**Human embryonic stem cell-derived cardiomyocyte aggregates one and seven days after 2 Gy X-ray or sham irradiation**

Cardiomyocytes were differentiated from the H9 human embryonic stem cell line, which carries a GFP reporter driven by the cardiac troponin T promoter. Differentiation used timed WNT activation and inhibition, followed by lactate-based selection for cardiomyocytes, and the cells grew into self-organizing three-dimensional beating aggregates. At 60 days old, the aggregates received 2 Gy of X-rays or a sham exposure, and the medium was replaced immediately afterwards. Whole aggregates were collected 1 day and 7 days later; ionizing radiation at this dose mainly causes DNA damage and oxidative stress.

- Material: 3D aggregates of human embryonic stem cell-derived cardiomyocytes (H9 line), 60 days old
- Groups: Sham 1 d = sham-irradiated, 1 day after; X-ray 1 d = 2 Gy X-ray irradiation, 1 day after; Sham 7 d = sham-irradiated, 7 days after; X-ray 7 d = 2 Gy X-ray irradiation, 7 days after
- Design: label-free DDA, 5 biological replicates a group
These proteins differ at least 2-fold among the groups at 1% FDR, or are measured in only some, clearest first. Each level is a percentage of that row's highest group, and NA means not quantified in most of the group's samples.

| gene name | protein | Sham 1 d | X-ray 1 d | Sham 7 d | X-ray 7 d |
| --- | --- | --- | --- | --- | --- |
| PRELP | Prolargin | 3 | 2 | 77 | 100 |
| FBN1 | Fibrillin-1 | 15 | 23 | 92 | 100 |
| FN3KRP | Ketosamine-3-kinase | 91 | 19 | 100 | 83 |
| PDPK1 | 3-phosphoinositide-dependent protein kinase 1 | 4 | 94 | 100 | 80 |
| COL6A2 | Collagen alpha-2(VI) chain | 25 | 41 | 83 | 100 |
| COL6A1 | Collagen alpha-1(VI) chain | 26 | 42 | 80 | 100 |
| VPS35L | VPS35 endosomal protein-sorting factor-like | 77 | 89 | 18 | 100 |
| BGN | Biglycan | 18 | 18 | 100 | 94 |
| COL6A3 | Collagen alpha-3(VI) chain | 20 | 46 | 82 | 100 |
| POLR2A | DNA-directed RNA polymerase II subunit RPB1 | 70 | 20 | 72 | 100 |
| MACROH2A1 | Core histone macro-H2A.1 | 29 | 14 | 100 | 82 |
| STIM1 | Stromal interaction molecule 1 | 21 | NA | 100 | 46 |
| H4C1 | Histone H4 | 36 | 25 | 100 | 86 |
| MACROH2A2 | Core histone macro-H2A.2 | 27 | 43 | 100 | 81 |
| H2AZ2 | Histone H2A.V | 34 | 29 | 100 | 96 |
| UNC13D | Protein unc-13 homolog D | 56 | 25 | 100 | 43 |
| COL4A6 | Collagen alpha-6(IV) chain | 30 | 35 | 77 | 100 |
| H2BC18 | Histone H2B type 2-F | 34 | 30 | 100 | 83 |
| SNX27 | Sorting nexin-27 | 48 | 27 | 100 | 35 |
| FLOT1 | Flotillin-1 | 32 | 32 | 100 | 92 |
| LLGL2 | LLGL scribble cell polarity complex component 2 | 49 | 100 | 39 | 36 |
| FLOT2 | Flotillin-2 | 45 | 37 | 89 | 100 |
| HNRNPC | Heterogeneous nuclear ribonucleoproteins C1/C2 | 36 | 36 | 100 | 95 |
| EMILIN1 | EMILIN-1 | 28 | 46 | 100 | 97 |
| H2BC20P | Putative histone H2B type 2-C | 50 | 34 | 100 | 97 |
| H2AC21 | Histone H2A type 2-B | 33 | 33 | 100 | 68 |
| H2AC20 | Histone H2A type 2-C | 31 | 28 | 100 | 75 |
| LGMN | Legumain | 95 | 100 | 65 | 22 |
| COL6A6 | Collagen alpha-6(VI) chain | 39 | 44 | 74 | 100 |
| COL4A1 | Collagen alpha-1(IV) chain | 36 | 50 | 100 | 95 |
| COL4A2 | Collagen alpha-2(IV) chain | 38 | 33 | 100 | 87 |
| RALY | RNA-binding protein Raly | 41 | 45 | 100 | 96 |
| H1-5 | Histone H1.5 | 30 | 29 | 92 | 100 |
| ANXA2 | Annexin A2 | 31 | 35 | 100 | 79 |
| ESYT2 | Extended synaptotagmin-2 | 67 | 100 | 42 | 39 |
| AQP1 | Aquaporin-1 | 52 | 36 | 88 | 100 |
| MCAT | Malonyl-CoA-acyl carrier protein transacylase, mitochondrial | 100 | 40 | 94 | 91 |
| NISCH | Nischarin | 100 | 35 | 74 | 93 |
| CYBRD1 | Plasma membrane ascorbate-dependent reductase CYBRD1 | 50 | 59 | 100 | 100 |
| MYADM | Myeloid-associated differentiation marker | 45 | 44 | 100 | 85 |
| NT5DC1 | 5'-nucleotidase domain-containing protein 1 | 56 | 100 | 36 | 40 |
| H1-0 | Histone H1.0 | 43 | 41 | 100 | 84 |
| PI4KA | Phosphatidylinositol 4-kinase alpha | 96 | 43 | 100 | 90 |
| ATP6V1C1 | V-type proton ATPase subunit C 1 | 43 | 100 | 51 | 46 |
| GBA1 | Lysosomal acid glucosylceramidase | 76 | 100 | 54 | 46 |
| CASQ2 | Calsequestrin-2 | 42 | 46 | 100 | 78 |
| PGM2L1 | Glucose 1,6-bisphosphate synthase | 54 | 100 | 48 | 43 |
| UBE2V1 | Ubiquitin-conjugating enzyme E2 variant 1 | 86 | 100 | 45 | 62 |
| PLEKHA6 | Pleckstrin homology domain-containing family A member 6 | 47 | 52 | 100 | 78 |
| UBE2H | Ubiquitin-conjugating enzyme E2 H | 78 | 49 | 100 | 71 |

Many of the rows that vary most are extracellular matrix proteins (collagen VI and IV chains, fibrillin-1, biglycan, prolargin, EMILIN-1) and core histones. These are higher at day 7 than at day 1 in both sham and irradiated aggregates, so most of the pattern follows time in culture after handling rather than irradiation. The aggregates are not pure cardiomyocytes, and matrix proteins are likely made partly by accompanying non-myocyte cells. All replicates are separate cultures derived from one cell line, so they do not capture variation between individuals.